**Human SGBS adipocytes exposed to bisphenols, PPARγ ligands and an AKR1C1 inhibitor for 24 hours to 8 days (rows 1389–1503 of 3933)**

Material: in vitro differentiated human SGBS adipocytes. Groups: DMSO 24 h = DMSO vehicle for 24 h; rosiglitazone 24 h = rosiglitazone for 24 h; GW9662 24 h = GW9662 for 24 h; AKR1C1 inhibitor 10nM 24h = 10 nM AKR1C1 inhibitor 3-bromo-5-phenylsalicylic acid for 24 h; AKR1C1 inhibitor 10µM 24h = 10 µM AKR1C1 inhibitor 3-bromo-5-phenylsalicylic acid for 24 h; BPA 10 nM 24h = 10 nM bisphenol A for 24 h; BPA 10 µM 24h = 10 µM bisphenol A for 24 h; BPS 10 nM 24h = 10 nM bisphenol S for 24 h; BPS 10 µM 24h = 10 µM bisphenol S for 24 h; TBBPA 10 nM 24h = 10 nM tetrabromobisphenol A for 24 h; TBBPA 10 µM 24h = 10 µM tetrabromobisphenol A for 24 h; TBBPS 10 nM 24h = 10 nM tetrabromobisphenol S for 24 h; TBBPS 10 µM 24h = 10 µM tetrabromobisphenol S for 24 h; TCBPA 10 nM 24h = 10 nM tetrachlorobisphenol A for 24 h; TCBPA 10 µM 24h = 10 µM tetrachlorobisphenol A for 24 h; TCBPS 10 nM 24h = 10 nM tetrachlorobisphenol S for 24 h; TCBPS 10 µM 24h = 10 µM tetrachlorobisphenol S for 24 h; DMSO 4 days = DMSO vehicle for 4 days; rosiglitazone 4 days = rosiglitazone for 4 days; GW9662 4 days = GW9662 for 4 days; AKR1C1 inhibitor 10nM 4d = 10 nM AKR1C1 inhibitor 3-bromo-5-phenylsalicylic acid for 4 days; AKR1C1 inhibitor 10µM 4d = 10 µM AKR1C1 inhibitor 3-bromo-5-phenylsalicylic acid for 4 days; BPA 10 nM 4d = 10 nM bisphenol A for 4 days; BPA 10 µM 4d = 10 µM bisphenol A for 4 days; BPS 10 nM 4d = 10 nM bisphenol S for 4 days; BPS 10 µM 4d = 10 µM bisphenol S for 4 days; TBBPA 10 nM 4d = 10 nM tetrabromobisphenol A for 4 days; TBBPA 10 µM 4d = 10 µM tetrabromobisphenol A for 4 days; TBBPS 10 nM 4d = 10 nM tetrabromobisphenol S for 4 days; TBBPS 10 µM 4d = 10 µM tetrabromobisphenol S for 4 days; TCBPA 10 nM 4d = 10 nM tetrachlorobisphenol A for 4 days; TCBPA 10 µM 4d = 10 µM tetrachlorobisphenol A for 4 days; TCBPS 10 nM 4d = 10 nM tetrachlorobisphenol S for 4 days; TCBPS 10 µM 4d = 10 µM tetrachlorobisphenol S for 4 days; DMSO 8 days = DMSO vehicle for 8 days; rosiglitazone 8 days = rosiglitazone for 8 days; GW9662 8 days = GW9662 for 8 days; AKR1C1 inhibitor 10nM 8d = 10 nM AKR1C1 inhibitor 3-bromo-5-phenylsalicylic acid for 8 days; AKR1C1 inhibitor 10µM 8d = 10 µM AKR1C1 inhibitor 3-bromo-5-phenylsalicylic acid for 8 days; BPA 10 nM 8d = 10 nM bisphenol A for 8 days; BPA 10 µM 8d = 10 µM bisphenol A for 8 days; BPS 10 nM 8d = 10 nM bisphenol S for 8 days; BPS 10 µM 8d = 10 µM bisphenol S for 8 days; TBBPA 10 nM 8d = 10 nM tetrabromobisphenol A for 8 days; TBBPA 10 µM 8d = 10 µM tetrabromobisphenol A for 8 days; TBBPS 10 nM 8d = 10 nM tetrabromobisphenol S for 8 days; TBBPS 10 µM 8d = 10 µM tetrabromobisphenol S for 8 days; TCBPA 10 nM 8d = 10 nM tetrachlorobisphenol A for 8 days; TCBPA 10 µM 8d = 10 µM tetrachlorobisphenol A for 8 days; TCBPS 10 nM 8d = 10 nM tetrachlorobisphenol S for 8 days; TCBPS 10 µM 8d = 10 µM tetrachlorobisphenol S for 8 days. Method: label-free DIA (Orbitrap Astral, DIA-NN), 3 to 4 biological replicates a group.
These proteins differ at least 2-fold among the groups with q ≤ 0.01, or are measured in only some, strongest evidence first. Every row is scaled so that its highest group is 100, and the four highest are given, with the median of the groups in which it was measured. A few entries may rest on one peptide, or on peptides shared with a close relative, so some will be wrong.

Thiosulfate sulfurtransferase (TST) [Q16762]: rosiglitazone 4 days (100), TBBPS 10 µM 8d (97), TCBPS 10 µM 8d (97), BPS 10 µM 4d (97), median of 51 (82); Beta-sarcoglycan (SGCB) [Q16585]: DMSO 8 days (100), BPA 10 nM 8d (97), AKR1C1 inhibitor 10nM 24h (91), BPS 10 nM 8d (90), median of 51 (69); Probable ATP-dependent RNA helicase DDX52 (DDX52) [Q9Y2R4]: DMSO 24 h (100), rosiglitazone 24 h (94), GW9662 24 h (85), TCBPS 10 µM 24h (81), median of 51 (53); Oxidoreductase NAD-binding domain-containing protein 1 (OXNAD1) [Q96HP4]: TCBPS 10 µM 8d (100), TBBPS 10 µM 8d (96), rosiglitazone 8 days (94), AKR1C1 inhibitor 10µM 8d (81), median of 51 (58); Serine/threonine-protein kinase D1 (PRKD1) [Q15139]: AKR1C1 inhibitor 10nM 24h (100), BPA 10 nM 24h (94), BPS 10 nM 4d (91), BPS 10 nM 8d (91), median of 51 (72); Alpha-1,3/1,6-mannosyltransferase ALG2 (ALG2) [Q9H553]: TBBPA 10 µM 8d (100), TCBPA 10 µM 8d (76), TBBPA 10 µM 4d (66), TCBPA 10 µM 4d (61), median of 51 (48); Caspase-4 (CASP4) [P49662]: TBBPA 10 µM 8d (100), TCBPA 10 µM 8d (87), TBBPA 10 µM 4d (75), TCBPA 10 µM 4d (75), median of 51 (54); Transcriptional regulator ATRX (ATRX) [P46100]: TBBPS 10 µM 4d (100), TBBPS 10 µM 24h (97), TCBPS 10 µM 4d (95), rosiglitazone 4 days (95), median of 51 (86); Eukaryotic translation initiation factor 5 (EIF5) [P55010]: TBBPA 10 µM 8d (100), TCBPA 10 µM 8d (86), TCBPA 10 µM 4d (68), TBBPA 10 µM 4d (67), median of 51 (46); Tumor necrosis factor receptor superfamily member 3 (LTBR) [P36941]: DMSO 24 h (100), rosiglitazone 24 h (90), GW9662 24 h (90), rosiglitazone 8 days (76), median of 51 (41); Glutathione reductase, mitochondrial (GSR) [P00390]: TBBPA 10 µM 8d (100), TCBPA 10 µM 8d (84), DMSO 24 h (71), rosiglitazone 24 h (71), median of 51 (56); Delta-sarcoglycan (SGCD) [Q92629]: AKR1C1 inhibitor 10nM 8d (100), BPS 10 nM 8d (91), BPA 10 µM 8d (87), BPA 10 nM 8d (86), median of 51 (60); UBX domain-containing protein 1 (UBXN1) [Q04323]: rosiglitazone 4 days (100), rosiglitazone 8 days (93), TBBPS 10 µM 8d (91), TBBPS 10 µM 4d (89), median of 51 (64).
Guanine nucleotide-binding protein G(q) subunit alpha (GNAQ) [P50148]: TBBPA 10 µM 8d (100), BPS 10 nM 8d (74), TCBPA 10 µM 8d (73), TCBPS 10 nM 8d (72), median of 51 (62); Transmembrane protein 131-like (TMEM131L) [A2VDJ0]: TBBPS 10 µM 24h (100), rosiglitazone 24 h (93), rosiglitazone 4 days (82), rosiglitazone 8 days (78), median of 51 (55); High mobility group protein HMG-I/HMG-Y (HMGA1) [P17096]: TBBPA 10 µM 8d (100), TCBPA 10 µM 8d (83), DMSO 24 h (71), TCBPA 10 µM 4d (67), median of 51 (41); Transportin-2 (TNPO2) [O14787]: AKR1C1 inhibitor 10nM 8d (100), TBBPS 10 µM 24h (100), DMSO 8 days (99), TCBPA 10 nM 8d (94), median of 51 (83); Collagen alpha-2(VI) chain (COL6A2) [P12110]: BPA 10 µM 8d (100), BPS 10 nM 8d (100), BPA 10 nM 8d (98), TCBPA 10 µM 4d (96), median of 51 (77); Prostamide/prostaglandin F synthase (PRXL2B) [Q8TBF2]: AKR1C1 inhibitor 10nM 8d (100), TCBPS 10 µM 8d (97), TBBPA 10 nM 8d (97), TCBPS 10 nM 8d (92), median of 51 (67); Uroporphyrinogen decarboxylase (UROD) [P06132]: rosiglitazone 8 days (100), DMSO 24 h (100), TCBPS 10 nM 24h (99), TBBPS 10 nM 24h (98), median of 51 (86); FAST kinase domain-containing protein 2, mitochondrial (FASTKD2) [Q9NYY8]: rosiglitazone 4 days (100), TCBPS 10 µM 4d (99), TCBPS 10 µM 8d (95), rosiglitazone 8 days (94), median of 51 (76); Large ribosomal subunit protein eL38 (RPL38) [P63173]: DMSO 24 h (100), rosiglitazone 24 h (82), GW9662 24 h (76), AKR1C1 inhibitor 10µM 24h (68), median of 51 (52); Transmembrane protein 209 (TMEM209) [Q96SK2]: TCBPA 10 µM 4d (100), TCBPA 10 µM 8d (93), TBBPA 10 µM 4d (80), TBBPA 10 µM 8d (80), median of 51 (56); Annexin A7 (ANXA7) [P20073]: TBBPA 10 µM 8d (100), TCBPA 10 µM 8d (79), TBBPA 10 µM 4d (69), TCBPA 10 µM 4d (67), median of 51 (58); Serine/threonine-protein kinase SIK2 (SIK2) [Q9H0K1]: TCBPA 10 µM 8d (100), TCBPA 10 µM 4d (92), TBBPA 10 µM 4d (90), AKR1C1 inhibitor 10µM 8d (89), median of 51 (66); Stromal membrane-associated protein 2 (SMAP2) [Q8WU79]: BPA 10 µM 8d (100), TBBPA 10 nM 4d (97), BPA 10 µM 4d (97), DMSO 24 h (93), median of 51 (86).
Keratin, type I cytoskeletal 18 (KRT18) [P05783]: DMSO 24 h (100), AKR1C1 inhibitor 10µM 24h (98), AKR1C1 inhibitor 10nM 24h (95), TCBPS 10 nM 24h (95), median of 51 (67); Phosphoacetylglucosamine mutase (PGM3) [O95394]: TBBPA 10 µM 8d (100), TCBPA 10 µM 8d (68), TCBPA 10 µM 4d (61), TBBPA 10 µM 4d (60), median of 51 (53); Disabled homolog 2 (DAB2) [P98082]: BPA 10 nM 8d (100), BPS 10 nM 4d (92), BPA 10 µM 8d (91), TCBPA 10 µM 4d (90), median of 51 (72); Cysteine sulfinic acid decarboxylase (CSAD) [Q9Y600]: rosiglitazone 8 days (100), rosiglitazone 4 days (91), TBBPS 10 µM 8d (86), TBBPS 10 µM 4d (83), median of 51 (65); Sodium/potassium-transporting ATPase subunit alpha-1 (ATP1A1) [P05023]: DMSO 8 days (100), BPA 10 µM 8d (96), TBBPS 10 nM 8d (96), BPA 10 nM 8d (94), median of 51 (63); Mitogen-activated protein kinase 11 (MAPK11) [Q15759]: TBBPS 10 µM 8d (100), AKR1C1 inhibitor 10µM 8d (96), TCBPS 10 µM 8d (92), rosiglitazone 8 days (92), median of 51 (69); Kelch domain-containing protein 3 (KLHDC3) [Q9BQ90]: DMSO 24 h (100), rosiglitazone 24 h (96), TCBPS 10 nM 24h (90), BPS 10 nM 24h (89), median of 51 (78); DNA-directed RNA polymerases I, II, and III subunit RPABC1 (POLR2E) [P19388]: TBBPS 10 nM 24h (100), TCBPS 10 µM 24h (100), TBBPS 10 µM 24h (95), rosiglitazone 4 days (95), median of 51 (81); Small COPII coat GTPase SAR1A (SAR1A) [Q9NR31]: TBBPS 10 µM 8d (100), TBBPS 10 µM 4d (85), TCBPS 10 µM 8d (78), TCBPS 10 µM 4d (74), median of 51 (60); 55 kDa erythrocyte membrane protein (MPP1) [Q00013]: AKR1C1 inhibitor 10nM 8d (100), AKR1C1 inhibitor 10µM 8d (97), TCBPS 10 nM 8d (95), TBBPA 10 nM 8d (95), median of 51 (84); Putative GTP-binding protein 6 (GTPBP6) [O43824]: BPA 10 µM 8d (100), AKR1C1 inhibitor 10nM 8d (96), BPA 10 nM 8d (94), BPS 10 nM 8d (94), median of 51 (76); Mannose-6-phosphate isomerase (MPI) [P34949]: rosiglitazone 8 days (100), TCBPS 10 µM 8d (85), TBBPS 10 µM 8d (77), TCBPS 10 nM 8d (74), median of 51 (60); 5-formyltetrahydrofolate cyclo-ligase (MTHFS) [P49914]: TCBPS 10 µM 8d (100), TBBPA 10 nM 8d (93), TCBPA 10 nM 8d (92), GW9662 8 days (91), median of 51 (73).
Dystonin (DST) [Q03001]: TBBPA 10 µM 8d (100), TCBPA 10 µM 8d (74), TCBPA 10 µM 4d (61), TBBPA 10 µM 4d (57), median of 51 (48); Integrin alpha-V (ITGAV) [P06756]: TBBPA 10 µM 8d (100), TCBPA 10 µM 8d (79), AKR1C1 inhibitor 10nM 8d (78), BPA 10 nM 8d (76), median of 51 (55); Transcription and mRNA export factor ENY2 (ENY2) [Q9NPA8]: BPS 10 µM 24h (100), DMSO 24 h (96), TBBPS 10 µM 4d (86), AKR1C1 inhibitor 10nM 24h (85), median of 51 (66); DEP domain-containing mTOR-interacting protein (DEPTOR) [Q8TB45]: AKR1C1 inhibitor 10nM 8d (100), BPS 10 nM 8d (95), BPA 10 nM 8d (94), TCBPA 10 µM 4d (86), median of 51 (65); Prostacyclin synthase (PTGIS) [Q16647]: TBBPA 10 µM 8d (100), TCBPA 10 µM 4d (94), TCBPA 10 nM 24h (89), TCBPA 10 µM 8d (89), median of 51 (63); Cytosolic 5'-nucleotidase 3A (NT5C3A) [Q9H0P0]: TBBPA 10 µM 8d (100), TCBPA 10 µM 8d (95), TBBPA 10 µM 4d (90), TCBPA 10 µM 4d (82), median of 51 (71); E3 ubiquitin-protein ligase LRSAM1 (LRSAM1) [Q6UWE0]: TCBPA 10 nM 4d (100), TCBPS 10 nM 4d (98), TBBPS 10 nM 8d (96), TBBPS 10 nM 4d (96), median of 51 (77); Keratin, type II cytoskeletal 8 (KRT8) [P05787]: TCBPA 10 µM 4d (100), TCBPS 10 µM 24h (99), AKR1C1 inhibitor 10µM 24h (98), TBBPA 10 µM 8d (97), median of 51 (72); Transmembrane protein 177 (TMEM177) [Q53S58]: TCBPS 10 µM 8d (100), AKR1C1 inhibitor 10nM 8d (97), TBBPS 10 µM 8d (93), rosiglitazone 8 days (87), median of 51 (63); Caveolae-associated protein 3 (CAVIN3) [Q969G5]: TBBPA 10 µM 8d (100), TCBPA 10 µM 8d (75), AKR1C1 inhibitor 10nM 8d (73), TBBPA 10 µM 4d (70), median of 51 (55); Spliceosome associated factor 3, U4/U6 recycling protein (SART3) [Q15020]: TBBPA 10 µM 8d (100), TCBPA 10 µM 8d (93), TBBPA 10 µM 4d (79), TCBPA 10 µM 4d (74), median of 51 (54); RNA-binding protein 8A (RBM8A) [Q9Y5S9]: AKR1C1 inhibitor 10µM 24h (100), rosiglitazone 24 h (98), AKR1C1 inhibitor 10nM 24h (93), TBBPS 10 µM 24h (92), median of 51 (57); Small ribosomal subunit protein mS31 (MRPS31) [Q92665]: rosiglitazone 8 days (100), TCBPS 10 µM 8d (99), BPS 10 µM 8d (99), TBBPS 10 µM 8d (98), median of 51 (85).
Tudor and KH domain-containing protein (TDRKH) [Q9Y2W6]: rosiglitazone 8 days (100), DMSO 24 h (93), rosiglitazone 24 h (90), GW9662 24 h (90), median of 51 (64); REST corepressor 1 (RCOR1) [Q9UKL0]: TBBPS 10 µM 24h (100), TCBPS 10 µM 24h (98), TBBPS 10 µM 4d (95), rosiglitazone 4 days (89), median of 51 (75); ATP-binding cassette sub-family D member 1 (ABCD1) [P33897]: TBBPA 10 nM 4d (100), TCBPA 10 nM 4d (100), TCBPS 10 nM 4d (98), TCBPS 10 µM 4d (96), median of 51 (86); Mitochondrial calcium uniporter regulator 1 (MCUR1) [Q96AQ8]: TBBPA 10 µM 8d (100), TCBPA 10 µM 8d (69), BPS 10 µM 8d (65), TBBPA 10 µM 4d (63), median of 51 (55); Pre-B-cell leukemia transcription factor-interacting protein 1 (PBXIP1) [Q96AQ6]: TBBPA 10 µM 8d (100), BPA 10 µM 8d (87), TCBPA 10 µM 8d (82), TBBPA 10 µM 4d (80), median of 51 (61); Protein mago nashi homolog (MAGOH/MAGOHB) [P61326]: AKR1C1 inhibitor 10nM 24h (100), AKR1C1 inhibitor 10µM 24h (92), TBBPS 10 µM 24h (90), BPS 10 nM 24h (86), median of 51 (56); Guanine nucleotide exchange factor for Rab-3A (RAB3IL1) [Q8TBN0]: TBBPA 10 µM 8d (100), TCBPA 10 µM 8d (86), TBBPA 10 µM 4d (70), TCBPA 10 µM 4d (60), median of 51 (41); Protein S100-A13 (S100A13) [Q99584]: BPS 10 µM 8d (100), TCBPS 10 nM 8d (98), TCBPA 10 nM 8d (96), TBBPS 10 µM 8d (94), median of 51 (74); Interleukin-1 receptor-associated kinase 4 (IRAK4) [Q9NWZ3]: TBBPA 10 µM 8d (100), TCBPA 10 µM 8d (80), BPA 10 nM 8d (75), BPS 10 nM 8d (73), median of 51 (57); Ubiquitin carboxyl-terminal hydrolase 11 (USP11) [P51784]: TBBPA 10 µM 4d (100), TCBPA 10 µM 8d (100), TCBPA 10 µM 4d (88), TCBPA 10 nM 24h (73), median of 51 (56); Keratin, type II cytoskeletal 7 (KRT7) [P08729]: TBBPA 10 µM 8d (100), AKR1C1 inhibitor 10nM 24h (95), TCBPS 10 nM 24h (93), AKR1C1 inhibitor 10µM 24h (91), median of 51 (63); Gelsolin (GSN) [P06396]: TBBPA 10 µM 8d (100), BPA 10 nM 8d (80), TCBPA 10 µM 4d (79), AKR1C1 inhibitor 10nM 24h (78), median of 51 (69); ATP-dependent clpX-like chaperone, mitochondrial (CLPX) [O76031]: DMSO 24 h (100), rosiglitazone 4 days (98), rosiglitazone 24 h (98), rosiglitazone 8 days (97), median of 51 (77).
Flotillin-2 (FLOT2) [Q14254]: AKR1C1 inhibitor 10nM 24h (100), AKR1C1 inhibitor 10µM 24h (98), TBBPA 10 µM 8d (87), BPS 10 nM 8d (86), median of 51 (60); Sodium/potassium-transporting ATPase subunit beta-3 (ATP1B3) [P54709]: BPA 10 nM 8d (100), BPA 10 µM 8d (100), TCBPS 10 nM 8d (97), TBBPS 10 nM 8d (96), median of 51 (63); Huntingtin (HTT) [P42858]: rosiglitazone 8 days (100), TCBPS 10 µM 8d (95), AKR1C1 inhibitor 10µM 8d (95), TBBPS 10 µM 8d (90), median of 51 (71); Transducin beta-like protein 3 (TBL3) [Q12788]: AKR1C1 inhibitor 10µM 24h (100), AKR1C1 inhibitor 10nM 24h (96), rosiglitazone 24 h (67), rosiglitazone 4 days (66), median of 51 (47); Transient receptor potential cation channel subfamily V member 2 (TRPV2) [Q9Y5S1]: TBBPA 10 µM 8d (100), BPS 10 nM 8d (72), TCBPA 10 µM 4d (72), TBBPA 10 µM 4d (70), median of 51 (60); Ankycorbin (RAI14) [Q9P0K7]: TBBPA 10 µM 8d (100), DMSO 8 days (71), BPA 10 nM 8d (71), AKR1C1 inhibitor 10nM 4d (67), median of 51 (59); UDP-N-acetylhexosamine pyrophosphorylase (UAP1) [Q16222]: rosiglitazone 8 days (100), TBBPS 10 µM 8d (92), BPS 10 µM 8d (86), TCBPS 10 µM 8d (85), median of 51 (68); Calcium-binding and coiled-coil domain-containing protein 1 (CALCOCO1) [Q9P1Z2]: TCBPA 10 nM 24h (100), TBBPA 10 µM 4d (98), TBBPA 10 µM 8d (83), TCBPA 10 µM 4d (81), median of 51 (55); Endoplasmic reticulum chaperone BiP (HSPA5) [P11021]: TBBPA 10 µM 8d (100), TCBPA 10 µM 8d (84), TCBPA 10 µM 4d (69), TBBPA 10 µM 4d (60), median of 51 (51); R3H domain-containing protein 4 (R3HDM4) [Q96D70]: TCBPA 10 µM 8d (100), TBBPA 10 µM 4d (80), TBBPA 10 µM 8d (76), TCBPA 10 µM 4d (75), median of 47 (27); Tight junction protein 2 (TJP2) [Q9UDY2]: TBBPS 10 µM 24h (100), TCBPS 10 µM 24h (98), BPS 10 µM 24h (97), rosiglitazone 24 h (97), median of 51 (79); ADP-ribosylation factor 4 (ARF4) [P18085]: TBBPA 10 µM 8d (100), TCBPA 10 µM 8d (81), TBBPA 10 µM 4d (78), TCBPA 10 µM 4d (73), median of 51 (57); MAGUK p55 subfamily member 7 (MPP7) [Q5T2T1]: rosiglitazone 8 days (100), BPS 10 µM 8d (88), TCBPS 10 µM 8d (86), TCBPS 10 µM 4d (84), median of 51 (69).
Golgi-resident adenosine 3',5'-bisphosphate 3'-phosphatase (BPNT2) [Q9NX62]: rosiglitazone 4 days (100), TCBPS 10 µM 24h (92), rosiglitazone 8 days (89), TBBPS 10 µM 24h (87), median of 51 (69); Volume-regulated anion channel subunit LRRC8A (LRRC8A) [Q8IWT6]: BPS 10 nM 8d (100), BPA 10 µM 8d (91), AKR1C1 inhibitor 10nM 8d (91), BPS 10 nM 4d (90), median of 51 (72); Probable glutathione peroxidase 8 (GPX8) [Q8TED1]: BPS 10 nM 8d (100), TCBPA 10 µM 4d (93), AKR1C1 inhibitor 10nM 8d (93), BPA 10 nM 8d (91), median of 51 (79); UAP56-interacting factor (FYTTD1) [Q96QD9]: AKR1C1 inhibitor 10nM 24h (100), AKR1C1 inhibitor 10µM 24h (94), TCBPS 10 µM 24h (85), DMSO 24 h (85), median of 51 (62); Serine/arginine repetitive matrix protein 2 (SRRM2) [Q9UQ35]: DMSO 24 h (100), TCBPS 10 µM 24h (95), TBBPS 10 nM 24h (92), TCBPS 10 nM 24h (92), median of 51 (69); Beta-1,3-galactosyltransferase 6 (B3GALT6) [Q96L58]: TBBPS 10 nM 24h (100), BPA 10 µM 24h (87), TBBPS 10 µM 4d (87), TBBPA 10 µM 24h (86), median of 51 (65); Lipid scramblase CLPTM1L (CLPTM1L) [Q96KA5]: DMSO 24 h (100), GW9662 24 h (94), rosiglitazone 24 h (93), rosiglitazone 8 days (91), median of 51 (75); Intermembrane lipid transfer protein VPS13C (VPS13C) [Q709C8]: TBBPA 10 µM 8d (100), BPA 10 µM 8d (80), TCBPA 10 µM 8d (73), BPA 10 nM 8d (71), median of 51 (59); Protein O-glucosyltransferase 3 (POGLUT3) [Q7Z4H8]: BPS 10 nM 24h (100), BPS 10 nM 8d (97), BPS 10 nM 4d (96), BPA 10 nM 8d (96), median of 51 (87); Uncharacterized protein CXorf38 (CXorf38) [Q8TB03]: DMSO 24 h (100), rosiglitazone 8 days (98), rosiglitazone 24 h (98), rosiglitazone 4 days (97), median of 51 (80); Electrogenic aspartate/glutamate antiporter SLC25A12, mitochondrial (SLC25A12) [O75746]: TBBPA 10 µM 8d (100), TCBPA 10 µM 8d (70), BPA 10 µM 8d (69), AKR1C1 inhibitor 10nM 8d (69), median of 51 (56); Ras-associated and pleckstrin homology domains-containing protein 1 (RAPH1) [Q70E73]: TBBPA 10 µM 8d (100), DMSO 8 days (69), TCBPS 10 nM 8d (68), TCBPA 10 nM 8d (67), median of 51 (57); Cytoplasmic polyadenylation element-binding protein 2 (CPEB2) [Q7Z5Q1]: rosiglitazone 8 days (100), TCBPS 10 µM 8d (92), rosiglitazone 24 h (92), TCBPS 10 µM 4d (90), median of 51 (74).
Tyrosine-protein phosphatase non-receptor type 13 (PTPN13) [Q12923]: TCBPA 10 µM 4d (100), TBBPA 10 µM 24h (94), TCBPA 10 nM 24h (92), rosiglitazone 24 h (92), median of 51 (67); 1-acyl-sn-glycerol-3-phosphate acyltransferase delta (AGPAT4) [Q9NRZ5]: TCBPA 10 nM 24h (100), TBBPA 10 µM 24h (98), BPA 10 µM 24h (90), rosiglitazone 24 h (85), median of 51 (63); RNA-binding protein 4 (RBM4) [Q9BWF3]: TBBPS 10 µM 24h (100), rosiglitazone 24 h (100), rosiglitazone 8 days (99), TBBPS 10 µM 4d (99), median of 51 (79); Coiled-coil domain-containing protein 50 (CCDC50) [Q8IVM0]: rosiglitazone 24 h (100), TCBPS 10 µM 24h (99), rosiglitazone 8 days (98), TBBPS 10 µM 24h (96), median of 51 (77); RNA demethylase ALKBH5 (ALKBH5) [Q6P6C2]: rosiglitazone 24 h (100), TBBPS 10 µM 4d (95), rosiglitazone 8 days (93), rosiglitazone 4 days (87), median of 51 (72); Protein phosphatase 1 regulatory subunit 12B (PPP1R12B) [O60237]: DMSO 8 days (100), BPA 10 µM 8d (99), TBBPS 10 nM 8d (97), TCBPS 10 nM 8d (96), median of 51 (70); Protein phosphatase 1 regulatory subunit 12A (PPP1R12A) [O14974]: TBBPA 10 µM 8d (100), TCBPA 10 µM 4d (74), TBBPA 10 µM 4d (72), BPA 10 nM 8d (71), median of 51 (62); Rho guanine nucleotide exchange factor 6 (ARHGEF6) [Q15052]: rosiglitazone 8 days (100), rosiglitazone 4 days (91), TBBPA 10 µM 4d (89), rosiglitazone 24 h (89), median of 51 (58); Dol-P-Glc:Glc(2)Man(9)GlcNAc(2)-PP-Dol alpha-1,2-glucosyltransferase (ALG10) [Q5BKT4]: rosiglitazone 24 h (100), DMSO 24 h (86), BPS 10 µM 24h (82), GW9662 24 h (81), median of 51 (50); Oxysterol-binding protein-related protein 10 (OSBPL10) [Q9BXB5]: TBBPA 10 µM 8d (100), TCBPA 10 µM 8d (73), BPA 10 nM 8d (72), AKR1C1 inhibitor 10nM 8d (71), median of 51 (53); Autophagy-related protein 2 homolog B (ATG2B) [Q96BY7]: TCBPS 10 µM 4d (100), AKR1C1 inhibitor 10µM 8d (97), BPS 10 nM 8d (96), TCBPS 10 nM 8d (95), median of 51 (87); Insulin receptor (INSR) [P06213]: TCBPA 10 µM 4d (100), TBBPA 10 µM 4d (97), TCBPA 10 µM 8d (94), AKR1C1 inhibitor 10nM 8d (70), median of 51 (54); Integrin alpha-7 (ITGA7) [Q13683]: TBBPA 10 µM 8d (100), TCBPA 10 µM 8d (96), rosiglitazone 8 days (79), TBBPA 10 µM 4d (79), median of 51 (50).
Ras-related protein Rab-8B (RAB8B) [Q92930]: TBBPA 10 µM 8d (100), TCBPA 10 µM 8d (86), BPA 10 µM 8d (68), TCBPA 10 µM 4d (67), median of 51 (56); Galactose-1-phosphate uridylyltransferase (GALT) [P07902]: rosiglitazone 8 days (100), TBBPS 10 µM 8d (87), TCBPS 10 µM 8d (76), rosiglitazone 4 days (73), median of 51 (54); Protein PRRC2B (PRRC2B) [Q5JSZ5]: TCBPS 10 nM 24h (100), TCBPS 10 µM 24h (97), BPS 10 µM 24h (95), rosiglitazone 24 h (93), median of 51 (82); Ras-related protein R-Ras (RRAS) [P10301]: TBBPA 10 µM 8d (100), TCBPA 10 µM 8d (76), BPS 10 nM 8d (72), BPA 10 nM 8d (71), median of 51 (61); Integrin alpha-6 (ITGA6) [P23229]: TBBPS 10 µM 8d (100), rosiglitazone 8 days (100), TCBPS 10 µM 8d (86), TBBPS 10 µM 4d (83), median of 51 (56); Mitochondrial dicarboxylate carrier (SLC25A10) [Q9UBX3]: AKR1C1 inhibitor 10nM 8d (100), TBBPA 10 nM 8d (98), TCBPS 10 nM 8d (98), TBBPS 10 nM 8d (95), median of 51 (64); rRNA 2'-O-methyltransferase fibrillarin (FBL) [P22087]: AKR1C1 inhibitor 10µM 24h (100), AKR1C1 inhibitor 10nM 24h (98), DMSO 24 h (75), GW9662 24 h (67), median of 51 (43); Acetyl-CoA carboxylase 1 (ACACA) [Q13085]: TCBPS 10 nM 8d (100), DMSO 8 days (97), TBBPS 10 nM 8d (97), GW9662 8 days (92), median of 51 (67); MOB kinase activator 2 (MOB2) [Q70IA6]: AKR1C1 inhibitor 10nM 8d (100), TBBPS 10 nM 8d (97), AKR1C1 inhibitor 10µM 8d (97), TCBPS 10 µM 8d (96), median of 51 (82); Cytochrome P450 20A1 (CYP20A1) [Q6UW02]: TBBPA 10 µM 8d (100), TCBPA 10 µM 8d (69), TBBPA 10 µM 4d (62), TCBPA 10 µM 4d (60), median of 51 (52); Ankyrin repeat domain-containing protein 40 (ANKRD40) [Q6AI12]: rosiglitazone 24 h (100), TBBPS 10 µM 24h (87), DMSO 24 h (87), GW9662 24 h (85), median of 51 (65).